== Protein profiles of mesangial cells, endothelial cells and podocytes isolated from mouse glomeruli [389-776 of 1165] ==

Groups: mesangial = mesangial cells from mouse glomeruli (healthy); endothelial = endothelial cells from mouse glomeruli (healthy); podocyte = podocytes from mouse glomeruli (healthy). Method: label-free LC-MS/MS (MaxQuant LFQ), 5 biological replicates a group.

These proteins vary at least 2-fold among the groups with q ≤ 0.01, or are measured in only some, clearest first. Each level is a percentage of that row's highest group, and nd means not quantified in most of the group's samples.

Cep135: mesangial = 100, endothelial = 89, podocyte = 24; B3gat3: mesangial = 23, endothelial = 21, podocyte = 100; Epb41l2: mesangial = 100, endothelial = 61, podocyte = 25; Ptk2: mesangial = 82, endothelial = 100, podocyte = 30; Ccdc134: mesangial = 40, endothelial = 23, podocyte = 100; Cmas: mesangial = 21, endothelial = 100, podocyte = 30; Trip10: mesangial = 74, endothelial = 100, podocyte = 22; Nt5c3a: mesangial = 27, endothelial = 18, podocyte = 100; Lrrfip2: mesangial = 100, endothelial = 66, podocyte = 21; Ephx2: mesangial = 16, endothelial = 14, podocyte = 100; Fnbp1: mesangial = 47, endothelial = 25, podocyte = 100; Tmed3: mesangial = 23, endothelial = 40, podocyte = 100; Plekha5: mesangial = 34, endothelial = 21, podocyte = 100; Lima1: mesangial = 100, endothelial = 49, podocyte = 18; Cyth1: mesangial = 20, endothelial = 100, podocyte = nd; Dst: mesangial = nd, endothelial = 9, podocyte = 100; Zc3h11a: mesangial = 30, endothelial = 100, podocyte = 23; Tbk1: mesangial = 29, endothelial = 100, podocyte = 33; Paics: mesangial = 22, endothelial = 66, podocyte = 100; Atp2b4: mesangial = 19, endothelial = 100, podocyte = nd; Psmb5: mesangial = 42, endothelial = 24, podocyte = 100; Rps6ka4: mesangial = 46, endothelial = 100, podocyte = 15; Rfk: mesangial = 21, endothelial = 100, podocyte = 23; Itpkb: mesangial = 24, endothelial = 100, podocyte = nd; Nars2: mesangial = nd, endothelial = 16, podocyte = 100; Ptpn9: mesangial = 100, endothelial = 29, podocyte = 28; Cmbl: mesangial = 22, endothelial = nd, podocyte = 100.
Npepl1: mesangial = 28, endothelial = 40, podocyte = 100; Hk1: mesangial = 100, endothelial = 55, podocyte = 27; Tagln2: mesangial = 100, endothelial = 35, podocyte = 22; Ppp1r12c: mesangial = 100, endothelial = 71, podocyte = 21; Lpp: mesangial = 100, endothelial = 34, podocyte = 19; Prdx3: mesangial = 46, endothelial = 28, podocyte = 100; Pfkm: mesangial = 100, endothelial = 31, podocyte = 53; Cpq: mesangial = 10, endothelial = nd, podocyte = 100; Mars1: mesangial = 47, endothelial = 28, podocyte = 100; Twf2: mesangial = 100, endothelial = 94, podocyte = 29; Rasa3: mesangial = 100, endothelial = 17, podocyte = nd; Hmga1: mesangial = 100, endothelial = 72, podocyte = 19; Vdac1: mesangial = 67, endothelial = 31, podocyte = 100; Nhlrc2: mesangial = 24, endothelial = 21, podocyte = 100; Hmgb2: mesangial = 55, endothelial = 100, podocyte = 19; Arhgef7: mesangial = 25, endothelial = 100, podocyte = 24; Gnao1: mesangial = 100, endothelial = 22, podocyte = 26; Actr2: mesangial = 64, endothelial = 28, podocyte = 100; Akr1b7: mesangial = 100, endothelial = 14, podocyte = 38; Wasf2: mesangial = 59, endothelial = 100, podocyte = 31; Slc25a40: mesangial = 100, endothelial = 17, podocyte = nd; Serpinh1: mesangial = 100, endothelial = 74, podocyte = 31; Arhgap35: mesangial = 100, endothelial = 18, podocyte = 33; Plekhg1: mesangial = 28, endothelial = 16, podocyte = 100; Araf: mesangial = 29, endothelial = 32, podocyte = 100; Plod2: mesangial = 15, endothelial = nd, podocyte = 100; Atox1: mesangial = 18, endothelial = 100, podocyte = nd.
Cryl1: mesangial = 96, endothelial = 33, podocyte = 100; Ctsz: mesangial = 100, endothelial = 24, podocyte = 38; Hacd3: mesangial = 62, endothelial = 29, podocyte = 100; Gars1: mesangial = 27, endothelial = 69, podocyte = 100; Alb: mesangial = 32, endothelial = 21, podocyte = 100; Atrx: mesangial = 65, endothelial = 100, podocyte = 24; Adgrl2: mesangial = 33, endothelial = 100, podocyte = nd; Hmbox1: mesangial = 18, endothelial = 100, podocyte = nd; Cds2: mesangial = 67, endothelial = 100, podocyte = 23; Arf6: mesangial = 41, endothelial = 14, podocyte = 100; Mpc2: mesangial = 53, endothelial = 20, podocyte = 100; Ctnnd1: mesangial = 34, endothelial = 100, podocyte = 36; Elmo2: mesangial = 32, endothelial = 35, podocyte = 100; Stat5b/Stat5a: mesangial = 39, endothelial = 100, podocyte = 27; Tm9sf4: mesangial = 33, endothelial = 46, podocyte = 100; Cyb5r3: mesangial = 100, endothelial = 24, podocyte = 44; Nrp1: mesangial = 100, endothelial = 61, podocyte = 26; Adam10: mesangial = 30, endothelial = 39, podocyte = 100; Isoc1: mesangial = 25, endothelial = 39, podocyte = 100; Rad23b: mesangial = 47, endothelial = 100, podocyte = 23; Rsu1: mesangial = 100, endothelial = 29, podocyte = 56; Lclat1: mesangial = 100, endothelial = 22, podocyte = 49; Pex5: mesangial = 100, endothelial = 25, podocyte = 52; Flot1: mesangial = 55, endothelial = 28, podocyte = 100; Macf1: mesangial = 37, endothelial = 96, podocyte = 100; Eva1b: mesangial = 100, endothelial = 21, podocyte = 14; Sil1: mesangial = nd, endothelial = 23, podocyte = 100.
Son: mesangial = 61, endothelial = 100, podocyte = 26; Ivd: mesangial = 100, endothelial = 25, podocyte = 38; Raver1: mesangial = 81, endothelial = 100, podocyte = 22; Lrrc8a: mesangial = 92, endothelial = 100, podocyte = 20; Arhgef17: mesangial = 100, endothelial = nd, podocyte = 34; Cmpk1: mesangial = 28, endothelial = 100, podocyte = 83; Hsph1: mesangial = 24, endothelial = 100, podocyte = 51; Ehd2: mesangial = 23, endothelial = 100, podocyte = 41; Mvp: mesangial = 38, endothelial = 32, podocyte = 100; Hyou1: mesangial = 54, endothelial = 37, podocyte = 100; Inpp5k: mesangial = 23, endothelial = 100, podocyte = 20; Sh3glb2: mesangial = 100, endothelial = 36, podocyte = 24; Pald1: mesangial = 47, endothelial = 100, podocyte = 25; Tpm3-rs7: mesangial = 100, endothelial = 29, podocyte = 11; Xpc: mesangial = 100, endothelial = 98, podocyte = 24; Pck2: mesangial = 100, endothelial = 47, podocyte = 36; Hmga2: mesangial = nd, endothelial = 100, podocyte = 20; Synj1: mesangial = 19, endothelial = 100, podocyte = 41; Ppat: mesangial = nd, endothelial = 24, podocyte = 100; Lifr: mesangial = 24, endothelial = 100, podocyte = nd; Fkbp1a: mesangial = 27, endothelial = 100, podocyte = 24; Syne3: mesangial = nd, endothelial = 100, podocyte = 24; Vwa8: mesangial = 62, endothelial = 31, podocyte = 100; Marveld1: mesangial = 16, endothelial = nd, podocyte = 100; Ckap4: mesangial = 100, endothelial = 93, podocyte = 32; Dnajb4: mesangial = 34, endothelial = 26, podocyte = 100; Slk: mesangial = 23, endothelial = 100, podocyte = 46.
Cyfip1: mesangial = 73, endothelial = 100, podocyte = 36; Abi3: mesangial = 27, endothelial = 100, podocyte = nd; Slc3a2: mesangial = 100, endothelial = 39, podocyte = 27; Sh3bgrl: mesangial = 100, endothelial = 38, podocyte = 29; Uqcc2: mesangial = nd, endothelial = 12, podocyte = 100; Tom1l2: mesangial = 33, endothelial = 65, podocyte = 100; Vtn: mesangial = 100, endothelial = 25, podocyte = 50; Ifi47: mesangial = 71, endothelial = 100, podocyte = 25; Msn: mesangial = 46, endothelial = 100, podocyte = 39; Diaph2: mesangial = 30, endothelial = 13, podocyte = 100; Gpx4: mesangial = 48, endothelial = 31, podocyte = 100; Ppp5c: mesangial = 49, endothelial = 100, podocyte = 28; Fndc3b: mesangial = 27, endothelial = 28, podocyte = 100; Pon3: mesangial = 100, endothelial = 49, podocyte = 24; Slco2a1: mesangial = 23, endothelial = 100, podocyte = 15; Cggbp1: mesangial = 53, endothelial = 100, podocyte = 17; Cdc42ep1: mesangial = 23, endothelial = 100, podocyte = 22; Hpcal1: mesangial = 12, endothelial = 100, podocyte = 16; Fbxo6: mesangial = nd, endothelial = 32, podocyte = 100; Actr3: mesangial = 78, endothelial = 34, podocyte = 100; Eci2: mesangial = 48, endothelial = 36, podocyte = 100; Coro1a: mesangial = 80, endothelial = 12, podocyte = 100; Arpc2: mesangial = 77, endothelial = 36, podocyte = 100; Lancl1: mesangial = 49, endothelial = 28, podocyte = 100; Plxnb1: mesangial = 26, endothelial = nd, podocyte = 100; Pepd: mesangial = 29, endothelial = 36, podocyte = 100; Pbx1: mesangial = 26, endothelial = 100, podocyte = nd.
Ppt1: mesangial = 100, endothelial = 24, podocyte = 55; Cmpk2: mesangial = 41, endothelial = 100, podocyte = nd; Cdc42bpb: mesangial = 87, endothelial = 100, podocyte = 40; Srbd1: mesangial = 36, endothelial = 100, podocyte = 31; Lasp1: mesangial = 100, endothelial = 29, podocyte = 56; Snta1: mesangial = 34, endothelial = nd, podocyte = 100; Ak3: mesangial = 100, endothelial = 41, podocyte = 32; Far1: mesangial = 34, endothelial = 100, podocyte = 33; C2cd2l: mesangial = 33, endothelial = 100, podocyte = 25; Unc119b: mesangial = 39, endothelial = 100, podocyte = 31; Zmynd11: mesangial = 69, endothelial = 100, podocyte = 31; Pdgfrb: mesangial = 100, endothelial = 17, podocyte = 30; Pls3: mesangial = 100, endothelial = 29, podocyte = 64; Fcho2: mesangial = 55, endothelial = 100, podocyte = 37; Bnip2: mesangial = 22, endothelial = 100, podocyte = 35; Malt1: mesangial = nd, endothelial = 34, podocyte = 100; Anp32a: mesangial = 53, endothelial = 100, podocyte = 23; Arhgef2: mesangial = 50, endothelial = 100, podocyte = 27; Klc1: mesangial = 35, endothelial = 100, podocyte = 55; Itga5: mesangial = 18, endothelial = 100, podocyte = nd; F11r: mesangial = 32, endothelial = 100, podocyte = 63; Gprc5c: mesangial = 100, endothelial = nd, podocyte = 20; Lgalsl: mesangial = 68, endothelial = 33, podocyte = 100; Shmt2: mesangial = 100, endothelial = 35, podocyte = 41; Niban2: mesangial = 39, endothelial = 33, podocyte = 100; Npr1: mesangial = 25, endothelial = 45, podocyte = 100; Prdx6: mesangial = 30, endothelial = 33, podocyte = 100.
Arl15: mesangial = 92, endothelial = 100, podocyte = 25; S100a10: mesangial = 24, endothelial = 100, podocyte = 63; Endod1: mesangial = 34, endothelial = 100, podocyte = 45; S100a6: mesangial = 24, endothelial = 100, podocyte = nd; Tjp1: mesangial = 31, endothelial = 45, podocyte = 100; Alad: mesangial = 49, endothelial = 33, podocyte = 100; Oxct1: mesangial = 79, endothelial = 36, podocyte = 100; Acaa2: mesangial = 100, endothelial = 68, podocyte = 34; Ppp6r3: mesangial = 32, endothelial = 100, podocyte = 29; Sncg: mesangial = 23, endothelial = 100, podocyte = nd; Idh1: mesangial = 100, endothelial = 48, podocyte = 29; Srpra: mesangial = 35, endothelial = 49, podocyte = 100; Mtarc2: mesangial = 34, endothelial = 35, podocyte = 100; Ctbp2: mesangial = 100, endothelial = 89, podocyte = 37; Ifitm3: mesangial = 100, endothelial = 80, podocyte = 30; Asah1: mesangial = 100, endothelial = 32, podocyte = 35; Ppm1g: mesangial = 66, endothelial = 100, podocyte = 33; Tkt: mesangial = 100, endothelial = 81, podocyte = 36; Atic: mesangial = 37, endothelial = 55, podocyte = 100; Cars1: mesangial = 34, endothelial = 100, podocyte = 38; Ceacam1: mesangial = 26, endothelial = 100, podocyte = 48; Ilk: mesangial = 100, endothelial = 38, podocyte = 64; Phldb2: mesangial = 100, endothelial = 35, podocyte = 35; Actg1: mesangial = 100, endothelial = 38, podocyte = 79; Mapt: mesangial = 26, endothelial = 100, podocyte = 80; Gabpa: mesangial = 73, endothelial = 100, podocyte = 35; Rab31: mesangial = 100, endothelial = 63, podocyte = 29.
Cast: mesangial = 39, endothelial = 100, podocyte = 28; Tnfaip2: mesangial = nd, endothelial = 100, podocyte = 28; Flot2: mesangial = 62, endothelial = 25, podocyte = 100; Pnkp: mesangial = 100, endothelial = 72, podocyte = 34; Snx27: mesangial = 31, endothelial = 88, podocyte = 100; Csnk1g3: mesangial = 29, endothelial = 40, podocyte = 100; Nckap1: mesangial = 63, endothelial = 100, podocyte = 40; Rhog: mesangial = 100, endothelial = 75, podocyte = 32; Nf1: mesangial = 100, endothelial = 28, podocyte = 62; Rab3b: mesangial = 26, endothelial = nd, podocyte = 100; Kyat3: mesangial = 100, endothelial = 22, podocyte = 55; Parp9: mesangial = 47, endothelial = 100, podocyte = 19; Sts: mesangial = 30, endothelial = 100, podocyte = 43; Ptprm: mesangial = 34, endothelial = 100, podocyte = nd; Srsf11: mesangial = 34, endothelial = 100, podocyte = 25; Pml: mesangial = 75, endothelial = 100, podocyte = 31; Crip1: mesangial = 32, endothelial = 100, podocyte = nd; Ankrd44: mesangial = 31, endothelial = 100, podocyte = 49; Baiap2: mesangial = 24, endothelial = 100, podocyte = 41; Osbp: mesangial = 39, endothelial = 95, podocyte = 100; Ccdc102a: mesangial = 100, endothelial = 23, podocyte = nd; Arl6ip5: mesangial = 28, endothelial = 100, podocyte = 49; Psmb10: mesangial = 37, endothelial = 100, podocyte = 27; Anxa11: mesangial = 100, endothelial = 100, podocyte = 32; Ehd4: mesangial = 72, endothelial = 100, podocyte = 36; Magt1: mesangial = 49, endothelial = 29, podocyte = 100; Capn1: mesangial = 36, endothelial = 100, podocyte = 85.
Rab34: mesangial = 100, endothelial = 29, podocyte = nd; Nans: mesangial = 36, endothelial = 100, podocyte = 83; Map7d1: mesangial = 48, endothelial = 100, podocyte = 30; Yes1: mesangial = 36, endothelial = 100, podocyte = 67; Tom1: mesangial = 34, endothelial = 27, podocyte = 100; Mfge8: mesangial = 100, endothelial = 31, podocyte = 45; Oas1a: mesangial = 22, endothelial = 100, podocyte = nd; Capg: mesangial = 100, endothelial = 43, podocyte = nd; Fermt2: mesangial = 100, endothelial = 35, podocyte = 45; Enah: mesangial = 100, endothelial = nd, podocyte = 40; Ddx1: mesangial = 67, endothelial = 40, podocyte = 100; Akr1b1: mesangial = 33, endothelial = 58, podocyte = 100; Optn: mesangial = nd, endothelial = 21, podocyte = 100; Pdia4: mesangial = 38, endothelial = 38, podocyte = 100; Gbp7: mesangial = 67, endothelial = 100, podocyte = 32; Psmb8: mesangial = 82, endothelial = 100, podocyte = 30; Anxa1: mesangial = 100, endothelial = 30, podocyte = 53; Micu2: mesangial = 32, endothelial = 37, podocyte = 100; Slc33a1: mesangial = 48, endothelial = 36, podocyte = 100; Pdlim5: mesangial = 33, endothelial = 29, podocyte = 100; Scly: mesangial = 37, endothelial = 100, podocyte = nd; Chchd6: mesangial = 70, endothelial = 32, podocyte = 100; P4ha2: mesangial = 37, endothelial = 51, podocyte = 100; Pgm1: mesangial = 74, endothelial = 26, podocyte = 100; Ppa1: mesangial = 53, endothelial = 30, podocyte = 100; H1-0: mesangial = 100, endothelial = 90, podocyte = 36; Suox: mesangial = 69, endothelial = 32, podocyte = 100.
Nr3c1: mesangial = 66, endothelial = 100, podocyte = 23; Poldip3: mesangial = 28, endothelial = 100, podocyte = 23; Atp11c: mesangial = 100, endothelial = 41, podocyte = 43; Enpp4: mesangial = 20, endothelial = 100, podocyte = 50; Emc3: mesangial = 34, endothelial = 36, podocyte = 100; Map4k2: mesangial = 45, endothelial = 100, podocyte = 27; Nme2: mesangial = 43, endothelial = 55, podocyte = 100; Rbm25: mesangial = 79, endothelial = 100, podocyte = 42; Nek7: mesangial = 49, endothelial = 100, podocyte = 33; Cert1: mesangial = 34, endothelial = 100, podocyte = 45; Gmds: mesangial = 33, endothelial = 31, podocyte = 100; Rin2: mesangial = 30, endothelial = 100, podocyte = nd; Arhgap23: mesangial = 35, endothelial = 18, podocyte = 100; Gna12: mesangial = 36, endothelial = 31, podocyte = 100; Glo1: mesangial = 21, endothelial = 24, podocyte = 100; Isg15: mesangial = 100, endothelial = 37, podocyte = nd; Pcif1: mesangial = 60, endothelial = 100, podocyte = 38; Isg20l2: mesangial = 59, endothelial = 100, podocyte = 29; Dido1: mesangial = 67, endothelial = 100, podocyte = 30; Stx12: mesangial = 42, endothelial = 100, podocyte = 37; Bckdha: mesangial = 62, endothelial = 40, podocyte = 100; Tmed4: mesangial = 38, endothelial = 47, podocyte = 100; Emc1: mesangial = 45, endothelial = 41, podocyte = 100; Pds5a: mesangial = 75, endothelial = 100, podocyte = 37; Tpp1: mesangial = 81, endothelial = 26, podocyte = 100; Pabpc4: mesangial = 39, endothelial = 49, podocyte = 100; Bckdhb: mesangial = 71, endothelial = 34, podocyte = 100.
Nbeal1: mesangial = 53, endothelial = 31, podocyte = 100; Stim2: mesangial = 30, endothelial = 100, podocyte = nd; Uncharacterized protein C1orf198 homolog (Q8C3W1): mesangial = 100, endothelial = 26, podocyte = 70; Serpina3k: mesangial = 32, endothelial = nd, podocyte = 100; Kank2: mesangial = 100, endothelial = 29, podocyte = 47; Rab3a: mesangial = 59, endothelial = 27, podocyte = 100; Arvcf: mesangial = 35, endothelial = nd, podocyte = 100; Pdk3: mesangial = 46, endothelial = 32, podocyte = 100; Ephx1: mesangial = 51, endothelial = 40, podocyte = 100; Tollip: mesangial = 31, endothelial = 37, podocyte = 100; Txnrd2: mesangial = 81, endothelial = 37, podocyte = 100; Sparc: mesangial = 27, endothelial = 32, podocyte = 100; Clip2: mesangial = 100, endothelial = 31, podocyte = 39; Nnt: mesangial = 81, endothelial = 43, podocyte = 100; Sf1: mesangial = 60, endothelial = 100, podocyte = 37; Aldh6a1: mesangial = 100, endothelial = 40, podocyte = 83; Wdr82: mesangial = 87, endothelial = 100, podocyte = 36; Adk: mesangial = 100, endothelial = 71, podocyte = 38; Pacs1: mesangial = 31, endothelial = 100, podocyte = 31; Tln1: mesangial = 100, endothelial = 40, podocyte = 46; Wdr13: mesangial = 31, endothelial = 100, podocyte = 55; Syde1: mesangial = 100, endothelial = nd, podocyte = 32; Tbc1d8b: mesangial = nd, endothelial = 32, podocyte = 100; Erlin2: mesangial = 36, endothelial = 50, podocyte = 100; Map4: mesangial = 37, endothelial = 100, podocyte = 41; Ewsr1: mesangial = 53, endothelial = 100, podocyte = 37; Khdrbs3: mesangial = 100, endothelial = nd, podocyte = 33.
Lsm14a: mesangial = 30, endothelial = 100, podocyte = 37; Lman1: mesangial = 41, endothelial = 69, podocyte = 100; Lgals3bp: mesangial = 100, endothelial = 35, podocyte = nd; Cd47: mesangial = 87, endothelial = 100, podocyte = 31; Snx4: mesangial = 52, endothelial = 100, podocyte = 30; Nrdc: mesangial = 37, endothelial = 35, podocyte = 100; Gfpt1: mesangial = 31, endothelial = 35, podocyte = 100; Lyn: mesangial = 55, endothelial = 100, podocyte = 31; Agpat4: mesangial = 34, endothelial = 35, podocyte = 100; Rai14: mesangial = 100, endothelial = 44, podocyte = 46; Nucks1: mesangial = 100, endothelial = 95, podocyte = 35; Ranbp3: mesangial = 53, endothelial = 100, podocyte = 21; Dock8: mesangial = 50, endothelial = 23, podocyte = 100; Cryzl2: mesangial = 99, endothelial = 28, podocyte = 100; Pak1ip1: mesangial = 36, endothelial = 100, podocyte = 37; Mtch1: mesangial = 36, endothelial = 36, podocyte = 100; Ahnak: mesangial = 86, endothelial = 100, podocyte = 40; Akap12: mesangial = 95, endothelial = 38, podocyte = 100; Pip4p2: mesangial = 52, endothelial = 35, podocyte = 100; Washc2: mesangial = nd, endothelial = 100, podocyte = 27; Pnp: mesangial = 33, endothelial = 100, podocyte = 32; Rcsd1: mesangial = 70, endothelial = 100, podocyte = 31; Txndc5: mesangial = 74, endothelial = 40, podocyte = 100; Atp1b2: mesangial = 100, endothelial = nd, podocyte = 33; Fkbp15: mesangial = 48, endothelial = 100, podocyte = 32; Acadsb: mesangial = 75, endothelial = 40, podocyte = 100; Chd2: mesangial = 70, endothelial = 100, podocyte = 23.
P4ha1: mesangial = 53, endothelial = 41, podocyte = 100; Sumo2: mesangial = 50, endothelial = 100, podocyte = 34; Pgrmc1: mesangial = 100, endothelial = 38, podocyte = 63; Numa1: mesangial = 77, endothelial = 100, podocyte = 45; Pgm2: mesangial = 45, endothelial = 100, podocyte = 32; Pdxk: mesangial = 100, endothelial = 37, podocyte = 85; Tcea1: mesangial = 54, endothelial = 100, podocyte = 40; Cpt2: mesangial = 53, endothelial = 39, podocyte = 100; Igf2r: mesangial = 43, endothelial = 42, podocyte = 100; Nme3: mesangial = 80, endothelial = 40, podocyte = 100; Aifm2: mesangial = 33, endothelial = 26, podocyte = 100; Acot2: mesangial = 54, endothelial = 44, podocyte = 100; Nucb1: mesangial = 49, endothelial = 33, podocyte = 100; Prdx5: mesangial = 87, endothelial = 30, podocyte = 100; Git2: mesangial = 100, endothelial = 66, podocyte = 23; Slc27a2: mesangial = 100, endothelial = 24, podocyte = 22; Sipa1l2: mesangial = 56, endothelial = 100, podocyte = 38; Os9: mesangial = 41, endothelial = 47, podocyte = 100; Ubr1: mesangial = 100, endothelial = 63, podocyte = 43; Smarcd2: mesangial = 71, endothelial = 100, podocyte = 43; Dip2b: mesangial = 30, endothelial = 100, podocyte = 93; Glg1: mesangial = 69, endothelial = 46, podocyte = 100; Slc38a10: mesangial = 33, endothelial = 81, podocyte = 100; H1-5: mesangial = 100, endothelial = 98, podocyte = 37; Creld1: mesangial = 34, endothelial = 38, podocyte = 100; Afap1l2: mesangial = 100, endothelial = 39, podocyte = nd; Snx3: mesangial = 43, endothelial = 100, podocyte = 42.
Plcd1: mesangial = 35, endothelial = 100, podocyte = nd; Snx5: mesangial = 37, endothelial = 100, podocyte = 64; Asap2: mesangial = 40, endothelial = 100, podocyte = 38; Idh2: mesangial = 100, endothelial = 48, podocyte = 71; Dpysl2: mesangial = 31, endothelial = 52, podocyte = 100; Pi4k2a: mesangial = 68, endothelial = 37, podocyte = 100; Sarnp: mesangial = 52, endothelial = 100, podocyte = 35; Decr1: mesangial = 80, endothelial = 42, podocyte = 100; Pdia6: mesangial = 38, endothelial = 33, podocyte = 100; Glb1: mesangial = 100, endothelial = 37, podocyte = 62; Rigi: mesangial = 98, endothelial = 100, podocyte = 47; Ptpra: mesangial = 78, endothelial = 100, podocyte = 42; Dhrs4: mesangial = 100, endothelial = 41, podocyte = 55; Nampt: mesangial = 52, endothelial = 48, podocyte = 100; Vezf1: mesangial = 76, endothelial = 100, podocyte = 30; Pcnt: mesangial = 90, endothelial = 100, podocyte = 32; Dynll2: mesangial = 32, endothelial = 34, podocyte = 100; Srprb/Tf: mesangial = 42, endothelial = 68, podocyte = 100; Ubap2l: mesangial = 38, endothelial = 100, podocyte = 32; Glyr1: mesangial = 100, endothelial = 86, podocyte = 46; Adpgk: mesangial = 37, endothelial = 100, podocyte = 72; Sypl1: mesangial = 33, endothelial = 100, podocyte = 52; Rtn4: mesangial = 30, endothelial = 71, podocyte = 100; Brd4: mesangial = 98, endothelial = 100, podocyte = 36; Ddt: mesangial = 33, endothelial = 52, podocyte = 100; Tmod3: mesangial = 100, endothelial = 36, podocyte = 88; Bmpr2: mesangial = 88, endothelial = 100, podocyte = 42.
Asph: mesangial = 86, endothelial = 36, podocyte = 100; Map1s: mesangial = 34, endothelial = 100, podocyte = 52; Bckdk: mesangial = 88, endothelial = 39, podocyte = 100; Acat1: mesangial = 100, endothelial = 53, podocyte = 42; Uckl1: mesangial = 39, endothelial = 54, podocyte = 100; Nras: mesangial = 36, endothelial = 100, podocyte = 64; Cdc5l: mesangial = 79, endothelial = 100, podocyte = 41; Sh3gl1: mesangial = 41, endothelial = 100, podocyte = 33; Tmem214: mesangial = 45, endothelial = 44, podocyte = 100; Sin3a: mesangial = 79, endothelial = 100, podocyte = 45.